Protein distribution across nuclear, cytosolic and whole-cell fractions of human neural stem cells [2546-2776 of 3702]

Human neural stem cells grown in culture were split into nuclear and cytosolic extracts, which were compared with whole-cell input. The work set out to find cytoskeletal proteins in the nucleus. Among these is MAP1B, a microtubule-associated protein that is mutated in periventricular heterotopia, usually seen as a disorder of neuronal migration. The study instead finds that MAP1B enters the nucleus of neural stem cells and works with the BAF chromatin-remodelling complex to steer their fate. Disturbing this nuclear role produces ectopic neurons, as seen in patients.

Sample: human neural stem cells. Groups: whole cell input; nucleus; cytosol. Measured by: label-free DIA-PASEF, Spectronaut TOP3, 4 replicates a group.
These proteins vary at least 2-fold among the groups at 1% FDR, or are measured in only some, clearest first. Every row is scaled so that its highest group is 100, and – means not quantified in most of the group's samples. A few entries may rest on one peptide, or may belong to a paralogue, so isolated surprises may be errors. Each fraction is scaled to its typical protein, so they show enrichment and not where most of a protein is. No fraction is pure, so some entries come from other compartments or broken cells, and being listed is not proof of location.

JARID2 (Protein Jumonji): whole cell input = 48, nucleus = 100, cytosol = 38; ING2 (Inhibitor of growth protein 2): whole cell input = 45, nucleus = 100, cytosol = 35; UBE2V2 (Ubiquitin-conjugating enzyme E2 variant 2): whole cell input = 94, nucleus = 29, cytosol = 100; TNS3 (Tensin-3): whole cell input = 80, nucleus = 36, cytosol = 100; SGO1 (Shugoshin 1): whole cell input = 27, nucleus = 100, cytosol = 28; RBM12 (RNA-binding protein 12): whole cell input = 91, nucleus = 38, cytosol = 100; APAF1 (Apoptotic protease-activating factor 1): whole cell input = 89, nucleus = 38, cytosol = 100; SLX4IP (Protein SLX4IP): whole cell input = 37, nucleus = 100, cytosol = 29; EIF6 (Eukaryotic translation initiation factor 6): whole cell input = 44, nucleus = 100, cytosol = 41; STMN1 (Stathmin): whole cell input = 88, nucleus = 24, cytosol = 100; AKT3 (RAC-gamma serine/threonine-protein kinase): whole cell input = 87, nucleus = 32, cytosol = 100; VPS13C (Intermembrane lipid transfer protein VPS13C): whole cell input = 95, nucleus = 42, cytosol = 100; CHML (Rab proteins geranylgeranyltransferase component A 2): whole cell input = 85, nucleus = 38, cytosol = 100; RPL13 (Large ribosomal subunit protein eL13): whole cell input = 99, nucleus = 48, cytosol = 100; ALDOC (Fructose-bisphosphate aldolase C): whole cell input = 92, nucleus = 35, cytosol = 100; PCNX3 (Pecanex-like protein 3): whole cell input = 53, nucleus = 100, cytosol = 39; MRPL30 (Large ribosomal subunit protein uL30m): whole cell input = 90, nucleus = 43, cytosol = 100; INTS8 (Integrator complex subunit 8): whole cell input = 46, nucleus = 100, cytosol = 31; PCF11 (Pre-mRNA cleavage complex 2 protein Pcf11): whole cell input = 36, nucleus = 100, cytosol = 33; NUB1 (NEDD8 ultimate buster 1): whole cell input = 79, nucleus = 39, cytosol = 100; FAM76B (Protein FAM76B): whole cell input = 45, nucleus = 100, cytosol = 43; CUEDC2 (CUE domain-containing protein 2): whole cell input = 100, nucleus = 33, cytosol = 98; NOC2L (Nucleolar complex protein 2 homolog): whole cell input = 41, nucleus = 100, cytosol = 33; CIRBP (Cold-inducible RNA-binding protein): whole cell input = 51, nucleus = 100, cytosol = 42; ZNF566 (Zinc finger protein 566): whole cell input = 54, nucleus = 100, cytosol = 37; ST13 (Hsc70-interacting protein): whole cell input = 71, nucleus = 35, cytosol = 100; GSTT1 (Glutathione S-transferase theta-1): whole cell input = 92, nucleus = 33, cytosol = 100.
LINC02872 (Uncharacterized protein encoded by LINC02872): whole cell input = 100, nucleus = 38, cytosol = 90; COQ6 (Ubiquinone biosynthesis monooxygenase COQ6, mitochondrial): whole cell input = 87, nucleus = 32, cytosol = 100; MANBA (Beta-mannosidase): whole cell input = 88, nucleus = 29, cytosol = 100; ELP3 (Elongator complex protein 3): whole cell input = 80, nucleus = 35, cytosol = 100; RIC8A (Chaperone Ric-8A): whole cell input = 88, nucleus = 41, cytosol = 100; TOX4 (TOX high mobility group box family member 4): whole cell input = 39, nucleus = 100, cytosol = 30; ADGRL2 (Adhesion G protein-coupled receptor L2): whole cell input = 61, nucleus = 100, cytosol = 34; OLA1 (Obg-like ATPase 1): whole cell input = 96, nucleus = 34, cytosol = 100; CDC5L (Cell division cycle 5-like protein): whole cell input = 44, nucleus = 100, cytosol = 44; TIGD3 (Tigger transposable element-derived protein 3): whole cell input = 35, nucleus = 100, cytosol = –; ZBTB16 (Zinc finger and BTB domain-containing protein 16): whole cell input = 44, nucleus = 100, cytosol = 32; CA3 (Carbonic anhydrase 3): whole cell input = 77, nucleus = 31, cytosol = 100; UBE2D1 (Ubiquitin-conjugating enzyme E2 D1): whole cell input = 100, nucleus = 26, cytosol = 67; UBE4B (Ubiquitin conjugation factor E4 B): whole cell input = 86, nucleus = 42, cytosol = 100; MYO5C (Unconventional myosin-Vc): whole cell input = 36, nucleus = 100, cytosol = 54; ULK3 (Serine/threonine-protein kinase ULK3): whole cell input = 86, nucleus = 36, cytosol = 100; SLAIN2 (SLAIN motif-containing protein 2): whole cell input = 43, nucleus = 100, cytosol = 28; EMG1 (Ribosomal RNA small subunit methyltransferase NEP1): whole cell input = 49, nucleus = 100, cytosol = 36; PPP1R14B (Protein phosphatase 1 regulatory subunit 14B): whole cell input = 87, nucleus = 32, cytosol = 100; CTSC (Dipeptidyl peptidase 1): whole cell input = 93, nucleus = 27, cytosol = 100; CASP7 (Caspase-7): whole cell input = 87, nucleus = 38, cytosol = 100; FUT11 (GDP-fucose protein O-fucosyltransferase 4): whole cell input = 74, nucleus = 41, cytosol = 100; RSRC2 (Arginine/serine-rich coiled-coil protein 2): whole cell input = 58, nucleus = 100, cytosol = 42; TRAPPC1 (Trafficking protein particle complex subunit 1): whole cell input = 72, nucleus = 41, cytosol = 100; ZNF521 (Zinc finger protein 521): whole cell input = 41, nucleus = 100, cytosol = 32; LIX1 (Protein limb expression 1 homolog): whole cell input = 38, nucleus = 100, cytosol = 38; WDR89 (WD repeat-containing protein 89): whole cell input = 43, nucleus = 100, cytosol = 41.
KBTBD8 (Kelch repeat and BTB domain-containing protein 8): whole cell input = 79, nucleus = 39, cytosol = 100; ARHGAP39 (Rho GTPase-activating protein 39): whole cell input = 51, nucleus = 100, cytosol = 35; DDX18 (ATP-dependent RNA helicase DDX18): whole cell input = 37, nucleus = 100, cytosol = 37; CSTF1 (Cleavage stimulation factor subunit 1): whole cell input = 33, nucleus = 100, cytosol = 28; INPPL1 (Phosphatidylinositol 3,4,5-trisphosphate 5-phosphatase 2): whole cell input = 97, nucleus = 40, cytosol = 100; ADK (Adenosine kinase): whole cell input = 90, nucleus = 37, cytosol = 100; HIP1R (Huntingtin-interacting protein 1-related protein): whole cell input = 86, nucleus = 34, cytosol = 100; NUP155 (Nuclear pore complex protein Nup155): whole cell input = 55, nucleus = 100, cytosol = 38; CRK (Adapter molecule crk): whole cell input = 81, nucleus = 32, cytosol = 100; HINT1 (Adenosine 5'-monophosphoramidase HINT1): whole cell input = 71, nucleus = 33, cytosol = 100; STARD4 (StAR-related lipid transfer protein 4): whole cell input = 80, nucleus = 36, cytosol = 100; MSANTD2 (Myb/SANT-like DNA-binding domain-containing protein 2): whole cell input = 52, nucleus = 100, cytosol = 39; DECR2 (Peroxisomal 2,4-dienoyl-CoA reductase [(3E)-enoyl-CoA-producing]): whole cell input = 58, nucleus = 100, cytosol = 41; YWHAH (14-3-3 protein eta): whole cell input = 89, nucleus = 41, cytosol = 100; CAPN1 (Calpain-1 catalytic subunit): whole cell input = 93, nucleus = 37, cytosol = 100; BICRAL (BRD4-interacting chromatin-remodeling complex-associated protein-like): whole cell input = 31, nucleus = 100, cytosol = –; ARMC8 (Armadillo repeat-containing protein 8): whole cell input = 77, nucleus = 38, cytosol = 100; RACK1 (Small ribosomal subunit protein RACK1): whole cell input = 100, nucleus = 45, cytosol = 99; ISCU (Iron-sulfur cluster assembly enzyme ISCU): whole cell input = 72, nucleus = 33, cytosol = 100; USP49 (Ubiquitin carboxyl-terminal hydrolase 49): whole cell input = 33, nucleus = 100, cytosol = –; ISCA1 (Iron-sulfur cluster assembly 1 homolog, mitochondrial): whole cell input = 89, nucleus = 41, cytosol = 100; ALAD (Delta-aminolevulinic acid dehydratase): whole cell input = 94, nucleus = 33, cytosol = 100; CCDC186 (Coiled-coil domain-containing protein 186): whole cell input = 100, nucleus = 26, cytosol = 98; APPL2 (DCC-interacting protein 13-beta): whole cell input = 82, nucleus = 37, cytosol = 100; PNO1 (RNA-binding protein PNO1): whole cell input = 55, nucleus = 100, cytosol = 42; MRPS5 (Small ribosomal subunit protein uS5m): whole cell input = 99, nucleus = 43, cytosol = 100; HECTD4 (Probable E3 ubiquitin-protein ligase HECTD4): whole cell input = 35, nucleus = 100, cytosol = 34.
GDAP2 (Ganglioside-induced differentiation-associated protein 2): whole cell input = 85, nucleus = 41, cytosol = 100; MFGE8 (Lactadherin): whole cell input = 58, nucleus = 100, cytosol = 30; FOSL2 (Fos-related antigen 2): whole cell input = 30, nucleus = 100, cytosol = –; BRMS1 (Breast cancer metastasis-suppressor 1): whole cell input = 40, nucleus = 100, cytosol = 31; SSBP4 (Single-stranded DNA-binding protein 4): whole cell input = 52, nucleus = 100, cytosol = 40; RPL32 (Large ribosomal subunit protein eL32): whole cell input = 86, nucleus = 47, cytosol = 100; HDX (Highly divergent homeobox): whole cell input = 54, nucleus = 100, cytosol = 38; GPC2 (Glypican-2): whole cell input = 45, nucleus = 100, cytosol = 41; PTN (Pleiotrophin): whole cell input = 55, nucleus = 100, cytosol = 32; ETV6 (Transcription factor ETV6): whole cell input = 47, nucleus = 100, cytosol = 32; CCS (Copper chaperone for superoxide dismutase): whole cell input = 89, nucleus = 36, cytosol = 100; SLC4A8 (Electroneutral sodium bicarbonate exchanger 1): whole cell input = 53, nucleus = 100, cytosol = 33; AK6 (Adenylate kinase isoenzyme 6): whole cell input = 85, nucleus = 41, cytosol = 100; HSDL2 (Hydroxysteroid dehydrogenase-like protein 2): whole cell input = 81, nucleus = 32, cytosol = 100; ZKSCAN4 (Zinc finger protein with KRAB and SCAN domains 4): whole cell input = 43, nucleus = 100, cytosol = 35; STK35 (Serine/threonine-protein kinase 35): whole cell input = 45, nucleus = 100, cytosol = 27; PIR (Pirin): whole cell input = 88, nucleus = 33, cytosol = 100; SDR39U1 (Epimerase family protein SDR39U1): whole cell input = 91, nucleus = 39, cytosol = 100; MIPEP (Mitochondrial intermediate peptidase): whole cell input = 100, nucleus = 40, cytosol = 96; GMPS (GMP synthase [glutamine-hydrolyzing]): whole cell input = 86, nucleus = 36, cytosol = 100; ERBIN (Erbin): whole cell input = 48, nucleus = 100, cytosol = 39; SLC6A9 (Sodium- and chloride-dependent glycine transporter 1): whole cell input = 59, nucleus = 100, cytosol = 40; NECTIN2 (Nectin-2): whole cell input = 57, nucleus = 100, cytosol = 35; HIGD1A (HIG1 domain family member 1A, mitochondrial): whole cell input = 100, nucleus = 57, cytosol = 41; PEX2 (Peroxisome biogenesis factor 2): whole cell input = 45, nucleus = 100, cytosol = 40; CDC25C (M-phase inducer phosphatase 3): whole cell input = 81, nucleus = 35, cytosol = 100; ZBTB8A (Zinc finger and BTB domain-containing protein 8A): whole cell input = 59, nucleus = 100, cytosol = 31.
SLBP (Histone RNA hairpin-binding protein): whole cell input = 86, nucleus = 35, cytosol = 100; DCTN2 (Dynactin subunit 2): whole cell input = 82, nucleus = 39, cytosol = 100; NUSAP1 (Nucleolar and spindle-associated protein 1): whole cell input = 54, nucleus = 100, cytosol = 44; MRPS15 (Small ribosomal subunit protein uS15m): whole cell input = 100, nucleus = 45, cytosol = 92; GFPT2 (Glutamine--fructose-6-phosphate aminotransferase [isomerizing] 2): whole cell input = 100, nucleus = 33, cytosol = 86; EDRF1 (Erythroid differentiation-related factor 1): whole cell input = 76, nucleus = 43, cytosol = 100; CHKB (Choline/ethanolamine kinase): whole cell input = 77, nucleus = 36, cytosol = 100; SLC2A1 (Solute carrier family 2, facilitated glucose transporter member 1): whole cell input = 57, nucleus = 100, cytosol = 36; CHP1 (Calcineurin B homologous protein 1): whole cell input = 57, nucleus = 100, cytosol = 45; HERC1 (Probable E3 ubiquitin-protein ligase HERC1): whole cell input = 93, nucleus = 33, cytosol = 100; CHTF18 (Chromosome transmission fidelity protein 18 homolog): whole cell input = 82, nucleus = 43, cytosol = 100; TMEM69 (Transmembrane protein 69): whole cell input = 100, nucleus = 39, cytosol = 39; YWHAQ (14-3-3 protein theta): whole cell input = 87, nucleus = 39, cytosol = 100; ZDBF2 (DBF4-type zinc finger-containing protein 2): whole cell input = 37, nucleus = 100, cytosol = 31; ADI1 (Acireductone dioxygenase): whole cell input = 88, nucleus = 36, cytosol = 100; KIF20B (Kinesin-like protein KIF20B): whole cell input = 42, nucleus = 100, cytosol = 36; TBC1D15 (TBC1 domain family member 15): whole cell input = 87, nucleus = 37, cytosol = 100; RXRA (Retinoic acid receptor RXR-alpha): whole cell input = 45, nucleus = 100, cytosol = 40; PBDC1 (Protein PBDC1): whole cell input = 97, nucleus = 36, cytosol = 100; DGKA (Diacylglycerol kinase alpha): whole cell input = 83, nucleus = 41, cytosol = 100; DOP1B (Protein DOP1B): whole cell input = 83, nucleus = 37, cytosol = 100; TRAFD1 (TRAF-type zinc finger domain-containing protein 1): whole cell input = 77, nucleus = 30, cytosol = 100; HSPA13 (Heat shock 70 kDa protein 13): whole cell input = 95, nucleus = 39, cytosol = 100; SIRT6 (NAD-dependent protein deacylase sirtuin-6): whole cell input = 71, nucleus = 100, cytosol = 32; NFRKB (Nuclear factor related to kappa-B-binding protein): whole cell input = 53, nucleus = 100, cytosol = 45; SOX5 (Transcription factor SOX-5): whole cell input = 39, nucleus = 100, cytosol = 27; HMCN2 (Hemicentin-2): whole cell input = 84, nucleus = 36, cytosol = 100.
CNN2 (Calponin-2): whole cell input = 97, nucleus = 38, cytosol = 100; ANP32E (Acidic leucine-rich nuclear phosphoprotein 32 family member E): whole cell input = 83, nucleus = 37, cytosol = 100; PITRM1 (Presequence protease, mitochondrial): whole cell input = 86, nucleus = 34, cytosol = 100; HCFC2 (Host cell factor 2): whole cell input = 33, nucleus = 100, cytosol = 44; TENM3 (Teneurin-3): whole cell input = 57, nucleus = 100, cytosol = 39; MRPL24 (Large ribosomal subunit protein uL24m): whole cell input = 100, nucleus = 44, cytosol = 92; SERINC5 (Serine incorporator 5): whole cell input = 43, nucleus = 100, cytosol = 35; BTF3L4 (Transcription factor BTF3 homolog 4): whole cell input = 92, nucleus = 36, cytosol = 100; DMXL2 (DmX-like protein 2): whole cell input = 82, nucleus = 44, cytosol = 100; SERPINB9 (Serpin B9): whole cell input = 96, nucleus = 35, cytosol = 100; MCTS1 (Malignant T-cell-amplified sequence 1): whole cell input = 50, nucleus = 100, cytosol = 44; PEX5 (Peroxisomal targeting signal 1 receptor): whole cell input = 88, nucleus = 46, cytosol = 100; MAD1L1 (Mitotic spindle assembly checkpoint protein MAD1): whole cell input = 52, nucleus = 100, cytosol = 44; CWC27 (Spliceosome-associated protein CWC27 homolog): whole cell input = 52, nucleus = 100, cytosol = 46; SF3A1 (Splicing factor 3A subunit 1): whole cell input = 47, nucleus = 100, cytosol = 46; VAT1 (Synaptic vesicle membrane protein VAT-1 homolog): whole cell input = 87, nucleus = 39, cytosol = 100; ZNF697 (Zinc finger protein 697): whole cell input = 39, nucleus = 100, cytosol = 38; NCDN (Neurochondrin): whole cell input = 80, nucleus = 35, cytosol = 100; PFKFB3 (6-phosphofructo-2-kinase/fructose-2,6-bisphosphatase 3): whole cell input = 77, nucleus = 34, cytosol = 100; ZNF639 (Zinc finger protein 639): whole cell input = 41, nucleus = 100, cytosol = 41; TOR1AIP1 (Torsin-1A-interacting protein 1): whole cell input = 69, nucleus = 100, cytosol = 44; SLC3A2 (Amino acid transporter heavy chain SLC3A2): whole cell input = 59, nucleus = 100, cytosol = 38; ARF5 (ADP-ribosylation factor 5): whole cell input = 96, nucleus = 44, cytosol = 100; IRF2BPL (Probable E3 ubiquitin-protein ligase IRF2BPL): whole cell input = 83, nucleus = 39, cytosol = 100; MAP2K1 (Dual specificity mitogen-activated protein kinase kinase 1): whole cell input = 100, nucleus = 36, cytosol = 88; INPP5K (Inositol polyphosphate 5-phosphatase K): whole cell input = 89, nucleus = 41, cytosol = 100; SHPRH (E3 ubiquitin-protein ligase SHPRH): whole cell input = 63, nucleus = 100, cytosol = 43.
SEPSECS (O-phosphoseryl-tRNA(Sec) selenium transferase): whole cell input = 81, nucleus = 41, cytosol = 100; IMMP1L (Mitochondrial inner membrane protease subunit 1): whole cell input = 46, nucleus = 100, cytosol = 40; DDX31 (ATP-dependent DNA helicase DDX31): whole cell input = 50, nucleus = 100, cytosol = 45; RABEPK (Rab9 effector protein with kelch motifs): whole cell input = 81, nucleus = 43, cytosol = 100; USB1 (U6 snRNA phosphodiesterase 1): whole cell input = 39, nucleus = 100, cytosol = 69; CPSF1 (Cleavage and polyadenylation specificity factor subunit 1): whole cell input = 43, nucleus = 100, cytosol = 37; SCPEP1 (Retinoid-inducible serine carboxypeptidase): whole cell input = 83, nucleus = 35, cytosol = 100; XPR1 (Solute carrier family 53 member 1): whole cell input = 52, nucleus = 100, cytosol = 34; SUDS3 (Sin3 histone deacetylase corepressor complex component SDS3): whole cell input = 47, nucleus = 100, cytosol = 40; TSC2 (Tuberin): whole cell input = 92, nucleus = 40, cytosol = 100; SEPTIN11 (Septin-11): whole cell input = 92, nucleus = 44, cytosol = 100; GSDME (Gasdermin-E): whole cell input = 78, nucleus = 36, cytosol = 100; PALS1 (Protein PALS1): whole cell input = 55, nucleus = 100, cytosol = 35; PDCL3 (Phosducin-like protein 3): whole cell input = 86, nucleus = 36, cytosol = 100; EXOC5 (Exocyst complex component 5): whole cell input = 82, nucleus = 38, cytosol = 100; NSA2 (Ribosome biogenesis protein NSA2 homolog): whole cell input = 47, nucleus = 100, cytosol = 34; YWHAB (14-3-3 protein beta/alpha): whole cell input = 87, nucleus = 39, cytosol = 100; RNASEH1 (Ribonuclease H1): whole cell input = 48, nucleus = 100, cytosol = 42; CLNS1A (Methylosome subunit pICln): whole cell input = 100, nucleus = 35, cytosol = 98; PPP6R3 (Serine/threonine-protein phosphatase 6 regulatory subunit 3): whole cell input = 94, nucleus = 38, cytosol = 100; MTR (Methionine synthase): whole cell input = 93, nucleus = 40, cytosol = 100; CELF3 (CUGBP Elav-like family member 3): whole cell input = 59, nucleus = 100, cytosol = 35; ACTR8 (Actin-related protein 8): whole cell input = 41, nucleus = 100, cytosol = 43; YWHAZ (14-3-3 protein zeta/delta): whole cell input = 77, nucleus = 40, cytosol = 100; NFKBIB (NF-kappa-B inhibitor beta): whole cell input = 89, nucleus = 39, cytosol = 100; MCM5 (DNA replication licensing factor MCM5): whole cell input = 85, nucleus = 39, cytosol = 100; SINHCAF (SIN3-HDAC complex-associated factor): whole cell input = 56, nucleus = 100, cytosol = 43.
ATP6V1B2 (V-type proton ATPase subunit B, brain isoform): whole cell input = 100, nucleus = 41, cytosol = 100; EPHX2 (Bifunctional epoxide hydrolase 2): whole cell input = 88, nucleus = 36, cytosol = 100; GSTK1 (Glutathione S-transferase kappa 1): whole cell input = 89, nucleus = 37, cytosol = 100; RPA2 (Replication protein A 32 kDa subunit): whole cell input = 52, nucleus = 100, cytosol = 42; ADA (Adenosine deaminase): whole cell input = 82, nucleus = 37, cytosol = 100; MOCS2 (Molybdopterin synthase catalytic subunit): whole cell input = 90, nucleus = 30, cytosol = 100; TSN (Translin): whole cell input = 94, nucleus = 28, cytosol = 100; ASB15 (Ankyrin repeat and SOCS box protein 15): whole cell input = 51, nucleus = 100, cytosol = 39; RPS4Y2 (Small ribosomal subunit protein eS4, Y isoform 2): whole cell input = 95, nucleus = 42, cytosol = 100; PTER (N-acetyltaurine hydrolase): whole cell input = 79, nucleus = 39, cytosol = 100; WDR41 (WD repeat-containing protein 41): whole cell input = 96, nucleus = 38, cytosol = 100; ADAMTS9 (A disintegrin and metalloproteinase with thrombospondin motifs 9): whole cell input = 44, nucleus = 100, cytosol = 44; VPS4A (Vacuolar protein sorting-associated protein 4A): whole cell input = 85, nucleus = 48, cytosol = 100; ATP1A1 (Sodium/potassium-transporting ATPase subunit alpha-1): whole cell input = 55, nucleus = 100, cytosol = 36; ABCF1 (ATP-binding cassette sub-family F member 1): whole cell input = 46, nucleus = 100, cytosol = 48; G2E3 (G2/M phase-specific E3 ubiquitin-protein ligase): whole cell input = 36, nucleus = 100, cytosol = –; UBE2L3 (Ubiquitin-conjugating enzyme E2 L3): whole cell input = 100, nucleus = 37, cytosol = 99; ZSCAN29 (Zinc finger and SCAN domain-containing protein 29): whole cell input = 50, nucleus = 100, cytosol = 32; XIAP (E3 ubiquitin-protein ligase XIAP): whole cell input = 94, nucleus = 42, cytosol = 100; PRDX3 (Thioredoxin-dependent peroxide reductase, mitochondrial): whole cell input = 88, nucleus = 34, cytosol = 100; DENND5B (DENN domain-containing protein 5B): whole cell input = 50, nucleus = 100, cytosol = 46; ERLEC1 (Endoplasmic reticulum lectin 1): whole cell input = 54, nucleus = 100, cytosol = 38; SRRM1 (Serine/arginine repetitive matrix protein 1): whole cell input = 48, nucleus = 100, cytosol = 42; PFKP (ATP-dependent 6-phosphofructokinase, platelet type): whole cell input = 90, nucleus = 37, cytosol = 100; DRAP1 (Dr1-associated corepressor): whole cell input = 56, nucleus = 100, cytosol = 41; KCMF1 (E3 ubiquitin-protein ligase KCMF1): whole cell input = 83, nucleus = 36, cytosol = 100; RIOK3 (Serine/threonine-protein kinase RIO3): whole cell input = 84, nucleus = 36, cytosol = 100.
MTMR3 (Phosphatidylinositol-3,5-bisphosphate 3-phosphatase MTMR3): whole cell input = 86, nucleus = 38, cytosol = 100; TEX9 (Testis-expressed protein 9): whole cell input = 79, nucleus = 35, cytosol = 100; CEP78 (Centrosomal protein of 78 kDa): whole cell input = 95, nucleus = 44, cytosol = 100; ALS2 (Alsin): whole cell input = 84, nucleus = 43, cytosol = 100; PRCP (Lysosomal Pro-X carboxypeptidase): whole cell input = 89, nucleus = 38, cytosol = 100; SPTBN1 (Spectrin beta chain, non-erythrocytic 1): whole cell input = 47, nucleus = 100, cytosol = 43; SMYD5 (Protein-lysine N-trimethyltransferase SMYD5): whole cell input = 85, nucleus = 32, cytosol = 100; PPP1R18 (Phostensin): whole cell input = 52, nucleus = 100, cytosol = 40; RPIA (Ribose-5-phosphate isomerase): whole cell input = 95, nucleus = 33, cytosol = 100; CPNE3 (Copine-3): whole cell input = 94, nucleus = 39, cytosol = 100; BTBD17 (BTB/POZ domain-containing protein 17): whole cell input = 40, nucleus = 100, cytosol = 39; RPE (Ribulose-phosphate 3-epimerase): whole cell input = 83, nucleus = 35, cytosol = 100; INTS2 (Integrator complex subunit 2): whole cell input = 55, nucleus = 100, cytosol = 42; SPART (Spartin): whole cell input = 95, nucleus = 36, cytosol = 100; MOB3B (MOB kinase activator 3B): whole cell input = 80, nucleus = 35, cytosol = 100.